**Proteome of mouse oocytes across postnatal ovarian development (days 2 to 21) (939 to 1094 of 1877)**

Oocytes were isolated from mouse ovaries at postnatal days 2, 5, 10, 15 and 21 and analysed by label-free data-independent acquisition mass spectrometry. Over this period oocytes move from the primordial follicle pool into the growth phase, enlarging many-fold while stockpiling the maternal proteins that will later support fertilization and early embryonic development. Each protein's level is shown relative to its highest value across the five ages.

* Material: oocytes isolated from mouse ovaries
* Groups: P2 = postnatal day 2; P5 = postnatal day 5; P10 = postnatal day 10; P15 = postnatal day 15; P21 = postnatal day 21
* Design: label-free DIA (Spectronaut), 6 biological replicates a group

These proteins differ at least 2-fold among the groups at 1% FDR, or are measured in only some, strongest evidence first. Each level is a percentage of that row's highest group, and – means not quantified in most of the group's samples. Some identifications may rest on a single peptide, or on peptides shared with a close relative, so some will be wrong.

* Egln1 Egl nine homolog 1	P2 = 28, P5 = 29, P10 = 25, P15 = 71, P21 = 100
* Atad1 Outer mitochondrial transmembrane helix translocase	P2 = 38, P5 = 86, P10 = 87, P15 = 100, P21 = 85
* Kpnb1 Importin subunit beta-1	P2 = 33, P5 = 67, P10 = 88, P15 = 91, P21 = 100
* Arhgap28 Rho GTPase-activating protein 28	P2 = 12, P5 = 24, P10 = 30, P15 = 100, P21 = 74
* Usp10 Ubiquitin carboxyl-terminal hydrolase 10	P2 = 63, P5 = 100, P10 = 68, P15 = 33, P21 = 22
* Coa7 Cytochrome c oxidase assembly factor 7	P2 = 100, P5 = 56, P10 = 48, P15 = 29, P21 = 27
* Ikbkg NF-kappa-B essential modulator	P2 = 100, P5 = 70, P10 = 53, P15 = 29, P21 = 21
* Mbd3 Methyl-CpG-binding domain protein 3	P2 = 100, P5 = 89, P10 = 75, P15 = 46, P21 = 30
* Suclg1 Succinate--CoA ligase [ADP/GDP-forming] subunit alpha, mitochondrial	P2 = 100, P5 = 43, P10 = 34, P15 = 34, P21 = 35
* Tsn Translin	P2 = 100, P5 = 50, P10 = 82, P15 = 45, P21 = 23
* Zc3h15 Zinc finger CCCH domain-containing protein 15	P2 = 100, P5 = 67, P10 = 44, P15 = 28, P21 = 28
* Dop1b Protein DOP1B	P2 = 36, P5 = 60, P10 = 79, P15 = 84, P21 = 100
* Esrp1 Epithelial splicing regulatory protein 1	P2 = 43, P5 = 96, P10 = 100, P15 = 83, P21 = 93
* Trappc8 Trafficking protein particle complex 8	P2 = 36, P5 = 55, P10 = 54, P15 = 81, P21 = 100
* Cand1 Cullin-associated NEDD8-dissociated protein 1	P2 = 39, P5 = 48, P10 = 58, P15 = 89, P21 = 100
* Xrcc6 X-ray repair cross-complementing protein 6	P2 = 100, P5 = 52, P10 = 51, P15 = 41, P21 = 39
* Mcm3 DNA replication licensing factor MCM3	P2 = 100, P5 = 48, P10 = 40, P15 = 34, P21 = 34
* Fip1l1 Pre-mRNA 3'-end-processing factor FIP1	P2 = 39, P5 = 67, P10 = 96, P15 = 100, P21 = 96
* Psap Prosaposin	P2 = 32, P5 = 72, P10 = 91, P15 = 96, P21 = 100
* Galnt2 Polypeptide N-acetylgalactosaminyltransferase 2	P2 = 100, P5 = 30, P10 = 27, P15 = 36, P21 = 47
* Dnaja2 DnaJ homolog subfamily A member 2	P2 = 40, P5 = 72, P10 = 96, P15 = 96, P21 = 100
* Smc4 Structural maintenance of chromosomes protein 4	P2 = 39, P5 = 62, P10 = 73, P15 = 91, P21 = 100
* Lmnb1 Lamin-B1	P2 = 100, P5 = 43, P10 = 34, P15 = 18, P21 = 12
* Mprip Myosin phosphatase Rho-interacting protein	P2 = 20, P5 = 60, P10 = 48, P15 = 100, P21 = 67
* Mrps35 28S ribosomal protein S35, mitochondrial	P2 = 100, P5 = 45, P10 = 33, P15 = 7, P21 = 9
* Fam177a1 Protein FAM177A1	P2 = 22, P5 = 32, P10 = 45, P15 = 65, P21 = 100
* Nub1 NEDD8 ultimate buster 1	P2 = 37, P5 = 56, P10 = 88, P15 = 100, P21 = 98
* Ppa2 Inorganic pyrophosphatase 2, mitochondrial	P2 = 100, P5 = 32, P10 = 40, P15 = 74, P21 = 96
* Rmnd5a E3 ubiquitin-protein ligase RMND5A	P2 = 38, P5 = 90, P10 = 100, P15 = 38, P21 = 32
* Ppp2r5e Serine/threonine-protein phosphatase 2A 56 kDa regulatory subunit epsilon isoform	P2 = 100, P5 = 30, P10 = 23, P15 = 24, P21 = 43
* Mrpl9 Large ribosomal subunit protein bL9m	P2 = 100, P5 = 70, P10 = 59, P15 = 32, P21 = 26
* Ndufs1 NADH-ubiquinone oxidoreductase 75 kDa subunit, mitochondrial	P2 = 100, P5 = 73, P10 = 62, P15 = 46, P21 = 40
* Srp72 Signal recognition particle subunit SRP72	P2 = 100, P5 = 50, P10 = 40, P15 = 29, P21 = 27
* Arfgef1 Brefeldin A-inhibited guanine nucleotide-exchange protein 1	P2 = 36, P5 = 100, P10 = 81, P15 = 50, P21 = 47
* Adpgk ADP-dependent glucokinase	P2 = 41, P5 = 57, P10 = 66, P15 = 86, P21 = 100
* Mink1 Misshapen-like kinase 1	P2 = 28, P5 = 75, P10 = 93, P15 = 100, P21 = 81
* Galk1 Galactokinase	P2 = 100, P5 = 65, P10 = 52, P15 = 31, P21 = 44
* Xpnpep1 Xaa-Pro aminopeptidase 1	P2 = 100, P5 = 63, P10 = 54, P15 = 29, P21 = 28
* Stmn1 Stathmin	P2 = 100, P5 = 55, P10 = 36, P15 = 45, P21 = 40
* Cops5 COP9 signalosome complex subunit 5	P2 = 42, P5 = 47, P10 = 60, P15 = 97, P21 = 100
* Timm44 Mitochondrial import inner membrane translocase subunit TIM44	P2 = 58, P5 = 43, P10 = 51, P15 = 74, P21 = 100
* Wdr1 WD repeat-containing protein 1	P2 = 41, P5 = 54, P10 = 60, P15 = 96, P21 = 100
* Sntb2 Beta-2-syntrophin	P2 = 54, P5 = 22, P10 = 36, P15 = 100, P21 = 86
* Hmgb2 High mobility group protein B2	P2 = 100, P5 = 39, P10 = 24, P15 = 31, P21 = 36
* Larp4 La-related protein 4	P2 = 56, P5 = 100, P10 = 88, P15 = 20, P21 = 15
* Mmut Methylmalonyl-CoA mutase, mitochondrial	P2 = 100, P5 = 54, P10 = 31, P15 = 25, P21 = 19
* Elapor2 Endosome/lysosome-associated apoptosis and autophagy regulator family member 2	P2 = 25, P5 = 100, P10 = 63, P15 = 55, P21 = 58
* Hsd17b8 (3R)-3-hydroxyacyl-CoA dehydrogenase	P2 = 100, P5 = 44, P10 = 37, P15 = 38, P21 = 34
* Gpcpd1 Glycerophosphocholine phosphodiesterase GPCPD1	P2 = 23, P5 = 67, P10 = 100, P15 = 96, P21 = 68
* Sdf2l1 Stromal cell-derived factor 2-like protein 1	P2 = 27, P5 = 80, P10 = 100, P15 = 86, P21 = 90
* Snrpe Small nuclear ribonucleoprotein E	P2 = 100, P5 = 56, P10 = 47, P15 = 32, P21 = 24
* Arf5 ADP-ribosylation factor 5	P2 = 40, P5 = 42, P10 = 51, P15 = 87, P21 = 100
* Bola1 BolA-like protein 1	P2 = 100, P5 = 74, P10 = 72, P15 = 24, P21 = 22
* Abcf2 ATP-binding cassette sub-family F member 2	P2 = 100, P5 = 51, P10 = 42, P15 = 21, P21 = 22
* Uvrag UV radiation resistance-associated protein	P2 = 23, P5 = 36, P10 = 29, P15 = 84, P21 = 100
* Rps6ka1 Ribosomal protein S6 kinase alpha-1	P2 = 36, P5 = 84, P10 = 89, P15 = 81, P21 = 100
* Gatad2a Transcriptional repressor p66 alpha	P2 = 100, P5 = 68, P10 = 85, P15 = 57, P21 = 23
* Ddhd2 Triacylglycerol hydrolase DDHD2	P2 = 96, P5 = 100, P10 = 81, P15 = 35, P21 = 26
* Ube2c Ubiquitin-conjugating enzyme E2 C	P2 = 62, P5 = 100, P10 = 86, P15 = 32, P21 = 27
* Orc4 Origin recognition complex subunit 4	P2 = 73, P5 = 32, P10 = 49, P15 = 94, P21 = 100
* Pla2g6 85/88 kDa calcium-independent phospholipase A2	P2 = 30, P5 = 53, P10 = 67, P15 = 100, P21 = 85
* Dcakd Dephospho-CoA kinase domain-containing protein	P2 = 43, P5 = 53, P10 = 65, P15 = 81, P21 = 100
* Usp4 Ubiquitin carboxyl-terminal hydrolase 4	P2 = 82, P5 = 100, P10 = 96, P15 = 57, P21 = 43
* Zfr Zinc finger RNA-binding protein	P2 = 99, P5 = 100, P10 = 77, P15 = 40, P21 = 20
* Csde1 Cold shock domain-containing protein E1	P2 = 98, P5 = 100, P10 = 79, P15 = 41, P21 = 41
* Mcm5 DNA replication licensing factor MCM5	P2 = 100, P5 = 51, P10 = 43, P15 = 34, P21 = 32
* Lig3 DNA ligase 3	P2 = 100, P5 = 42, P10 = 32, P15 = 25, P21 = 29
* Sugp1 SURP and G-patch domain-containing protein 1	P2 = 64, P5 = 22, P10 = 36, P15 = 85, P21 = 100
* Gpx1 Glutathione peroxidase 1	P2 = 35, P5 = 82, P10 = 89, P15 = 100, P21 = 93
* Xrcc1 DNA repair protein XRCC1	P2 = 100, P5 = 55, P10 = 54, P15 = 34, P21 = 34
* Zbtb18 Zinc finger and BTB domain-containing protein 18	P2 = 16, P5 = 75, P10 = 100, P15 = 93, P21 = 59
* Snrpd2 Small nuclear ribonucleoprotein Sm D2	P2 = 100, P5 = 53, P10 = 50, P15 = 28, P21 = 24
* Gcc2 GRIP and coiled-coil domain-containing protein 2	P2 = 35, P5 = 61, P10 = 75, P15 = 100, P21 = 99
* Fam162a Protein FAM162A	P2 = 36, P5 = 46, P10 = 65, P15 = 97, P21 = 100
* Actn4 Alpha-actinin-4	P2 = 37, P5 = 54, P10 = 72, P15 = 100, P21 = 84
* Ctnna1 Catenin alpha-1	P2 = 49, P5 = 35, P10 = 55, P15 = 100, P21 = 87
* Glmn Glomulin	P2 = 40, P5 = 94, P10 = 78, P15 = 90, P21 = 100
* Nop58 Nucleolar protein 58	P2 = 100, P5 = 36, P10 = 23, P15 = 13, P21 = 9
* Cops6 COP9 signalosome complex subunit 6	P2 = 40, P5 = 45, P10 = 65, P15 = 97, P21 = 100
* Ubqln1 Ubiquilin-1	P2 = 34, P5 = 43, P10 = 41, P15 = 67, P21 = 100
* Myl6 Myosin light polypeptide 6	P2 = 39, P5 = 77, P10 = 95, P15 = 100, P21 = 92
* Pacsin2 Protein kinase C and casein kinase substrate in neurons protein 2	P2 = 37, P5 = 95, P10 = 100, P15 = 61, P21 = 55
* Coq3 Ubiquinone biosynthesis O-methyltransferase, mitochondrial	P2 = 100, P5 = 45, P10 = 34, P15 = 27, P21 = 25
* Tubb2b Tubulin beta-2B chain	P2 = 18, P5 = 65, P10 = 83, P15 = 100, P21 = 98
* Sumo3 Small ubiquitin-related modifier 3	P2 = 100, P5 = 42, P10 = 40, P15 = 66, P21 = 83
* Map2k4 Dual specificity mitogen-activated protein kinase kinase 4	P2 = 34, P5 = 51, P10 = 52, P15 = 86, P21 = 100
* Acaca Acetyl-CoA carboxylase 1	P2 = 100, P5 = 55, P10 = 51, P15 = 38, P21 = 30
* Mfn1 Mitofusin-1	P2 = 38, P5 = 45, P10 = 49, P15 = 78, P21 = 100
* Mtnd4 NADH-ubiquinone oxidoreductase chain 4	P2 = 100, P5 = 71, P10 = 58, P15 = 46, P21 = 30
* Coq9 Ubiquinone biosynthesis protein COQ9, mitochondrial	P2 = 100, P5 = 35, P10 = 29, P15 = 37, P21 = 54
* Idh1 Isocitrate dehydrogenase [NADP] cytoplasmic	P2 = 34, P5 = 74, P10 = 92, P15 = 100, P21 = 87
* Coasy Bifunctional coenzyme A synthase	P2 = 38, P5 = 39, P10 = 50, P15 = 77, P21 = 100
* Mtfr1l Mitochondrial fission regulator 1-like	P2 = 88, P5 = 44, P10 = 32, P15 = 65, P21 = 100
* Bcas2 Pre-mRNA-splicing factor SPF27	P2 = 100, P5 = 67, P10 = 49, P15 = 32, P21 = 34
* Rpe Ribulose-phosphate 3-epimerase	P2 = 37, P5 = 71, P10 = 93, P15 = 96, P21 = 100
* Dop1a Protein DOP1A	P2 = 31, P5 = 91, P10 = 100, P15 = 77, P21 = 74
* Gdi1 Rab GDP dissociation inhibitor alpha	P2 = 100, P5 = 62, P10 = 46, P15 = 28, P21 = 29
* Cdc37l1 Hsp90 co-chaperone Cdc37-like 1	P2 = 41, P5 = 90, P10 = 100, P15 = 55, P21 = 8
* Prkag1 5'-AMP-activated protein kinase subunit gamma-1	P2 = 27, P5 = 37, P10 = 49, P15 = 78, P21 = 100
* Csnk2a1 Casein kinase II subunit alpha	P2 = 100, P5 = 61, P10 = 47, P15 = 44, P21 = 37
* Wdtc1 WD and tetratricopeptide repeats protein 1	P2 = 40, P5 = 97, P10 = 100, P15 = 90, P21 = 90
* Tpr Nucleoprotein TPR	P2 = 100, P5 = 63, P10 = 59, P15 = 39, P21 = 40
* Lmo7 LIM domain only 7	P2 = 28, P5 = 71, P10 = 100, P15 = 64, P21 = 48
* Ssb Lupus La protein homolog	P2 = 100, P5 = 66, P10 = 51, P15 = 43, P21 = 38
* Nipsnap1 Protein NipSnap homolog 1	P2 = 63, P5 = 36, P10 = 35, P15 = 70, P21 = 100
* Sgpl1 Sphingosine-1-phosphate lyase 1	P2 = 100, P5 = 91, P10 = 57, P15 = 43, P21 = 34
* Napa Alpha-soluble NSF attachment protein	P2 = 53, P5 = 41, P10 = 47, P15 = 88, P21 = 100
* Hmgn5 High mobility group nucleosome-binding domain-containing protein 5	P2 = 23, P5 = 69, P10 = 100, P15 = 75, P21 = 41
* Mrpl45 Large ribosomal subunit protein mL45	P2 = 100, P5 = 66, P10 = 56, P15 = 35, P21 = 26
* Grpel1 GrpE protein homolog 1, mitochondrial	P2 = 100, P5 = 84, P10 = 53, P15 = 25, P21 = 25
* Tex264 Testis-expressed protein 264 homolog	P2 = 41, P5 = 84, P10 = 96, P15 = 95, P21 = 100
* Mocs3 Adenylyltransferase and sulfurtransferase MOCS3	P2 = 100, P5 = 56, P10 = 75, P15 = 27, P21 = 25
* Fam221a Protein FAM221A	P2 = 21, P5 = 93, P10 = 100, P15 = 38, P21 = 48
* Abcb6 ATP-binding cassette sub-family B member 6	P2 = 96, P5 = 31, P10 = 38, P15 = 91, P21 = 100
* Kyat3 Kynurenine--oxoglutarate transaminase 3	P2 = 100, P5 = 35, P10 = 32, P15 = 37, P21 = 28
* Rictor Rapamycin-insensitive companion of mTOR	P2 = 35, P5 = 39, P10 = 52, P15 = 87, P21 = 100
* Cpsf6 Cleavage and polyadenylation specificity factor subunit 6	P2 = 100, P5 = 53, P10 = 48, P15 = 15, P21 = 8
* Aplf Aprataxin and PNK-like factor	P2 = 100, P5 = 38, P10 = 33, P15 = 39, P21 = 37
* Mre11 Double-strand break repair protein MRE11	P2 = 100, P5 = 37, P10 = 24, P15 = 22, P21 = 14
* Mrps30 Large ribosomal subunit protein mL65	P2 = 100, P5 = 67, P10 = 72, P15 = 34, P21 = 25
* Pak1 Non-specific serine/threonine protein kinase	P2 = 39, P5 = 60, P10 = 75, P15 = 100, P21 = 86
* Ube2m NEDD8-conjugating enzyme Ubc12	P2 = 41, P5 = 53, P10 = 68, P15 = 100, P21 = 93
* Stip1 Stress-induced-phosphoprotein 1	P2 = 43, P5 = 51, P10 = 70, P15 = 83, P21 = 100
* Gdi2 Rab GDP dissociation inhibitor beta	P2 = 43, P5 = 54, P10 = 71, P15 = 89, P21 = 100
* Aven Cell death regulator Aven	P2 = 38, P5 = 80, P10 = 84, P15 = 83, P21 = 100
* Bin2 Bridging integrator 2	P2 = 34, P5 = 67, P10 = 86, P15 = 100, P21 = 63
* Ube4b Ubiquitin conjugation factor E4 B	P2 = 100, P5 = 36, P10 = 36, P15 = 64, P21 = 46
* Atxn10 Ataxin-10	P2 = 100, P5 = 8, P10 = 10, P15 = 11, P21 = 19
* Pxdn Peroxidasin homolog	P2 = 26, P5 = 85, P10 = 86, P15 = 100, P21 = 72
* Sytl4 Synaptotagmin-like protein 4	P2 = 20, P5 = 33, P10 = 68, P15 = 100, P21 = 45
* Rps7 Small ribosomal subunit protein eS7	P2 = 100, P5 = 73, P10 = 63, P15 = 44, P21 = 41
* Yars1 Tyrosine--tRNA ligase, cytoplasmic	P2 = 100, P5 = 67, P10 = 55, P15 = 42, P21 = 34
* Otulin Ubiquitin thioesterase otulin	P2 = 38, P5 = 80, P10 = 90, P15 = 100, P21 = 98
* Atp1a1 Sodium/potassium-transporting ATPase subunit alpha-1	P2 = 71, P5 = 46, P10 = 50, P15 = 100, P21 = 99
* Babam2 BRISC and BRCA1-A complex member 2	P2 = 100, P5 = 51, P10 = 41, P15 = 31, P21 = 30
* Slc25a31 ADP/ATP translocase 4	P2 = 100, P5 = 45, P10 = 42, P15 = 77, P21 = 90
* Med28 Mediator of RNA polymerase II transcription subunit 28	P2 = 35, P5 = 32, P10 = 17, P15 = 68, P21 = 100
* Mrps6 Small ribosomal subunit protein bS6m	P2 = 100, P5 = 81, P10 = 73, P15 = 28, P21 = 24
* Mtor Serine/threonine-protein kinase mTOR	P2 = 46, P5 = 54, P10 = 66, P15 = 95, P21 = 100
* Gfm1 Elongation factor G, mitochondrial	P2 = 53, P5 = 52, P10 = 40, P15 = 91, P21 = 100
* Rraga Ras-related GTP-binding protein A	P2 = 27, P5 = 34, P10 = 31, P15 = 100, P21 = 98
* Ppp6r3 Serine/threonine-protein phosphatase 6 regulatory subunit 3	P2 = 100, P5 = 73, P10 = 65, P15 = 36, P21 = 29
* Vps13a Intermembrane lipid transfer protein VPS13A	P2 = 33, P5 = 68, P10 = 73, P15 = 75, P21 = 100
* Rps27a Ubiquitin-ribosomal protein eS31 fusion protein	P2 = 28, P5 = 49, P10 = 61, P15 = 93, P21 = 100
* Supt16 FACT complex subunit	P2 = 100, P5 = 49, P10 = 44, P15 = 49, P21 = 46
* Slc4a1ap Solute carrier family 4 (anion exchanger), member 1, adaptor protein	P2 = 100, P5 = 33, P10 = 25, P15 = 45, P21 = 43
* Rab21 Ras-related protein Rab-21	P2 = 39, P5 = 47, P10 = 54, P15 = 70, P21 = 100
* Mcm7 DNA replication licensing factor MCM7	P2 = 100, P5 = 63, P10 = 55, P15 = 38, P21 = 36
* Armc8 Armadillo repeat-containing protein 8	P2 = 44, P5 = 77, P10 = 100, P15 = 50, P21 = 42
* Acp1 Low molecular weight phosphotyrosine protein phosphatase	P2 = 53, P5 = 41, P10 = 46, P15 = 79, P21 = 100
* Ugp2 UTP--glucose-1-phosphate uridylyltransferase	P2 = 100, P5 = 50, P10 = 49, P15 = 50, P21 = 30
* Cbr4 3-oxoacyl-[acyl-carrier-protein] reductase	P2 = 100, P5 = 39, P10 = 31, P15 = 36, P21 = 40
* Kif2c Kinesin-like protein KIF2C	P2 = 41, P5 = 31, P10 = 19, P15 = 100, P21 = 95
* Mrps14 Small ribosomal subunit protein uS14m	P2 = 100, P5 = 56, P10 = 40, P15 = 27, P21 = 24
* Tpm1 Tropomyosin alpha-1 chain	P2 = 40, P5 = 32, P10 = 46, P15 = 100, P21 = 91
* Echdc1 Ethylmalonyl-CoA decarboxylase	P2 = 20, P5 = 31, P10 = 38, P15 = 81, P21 = 100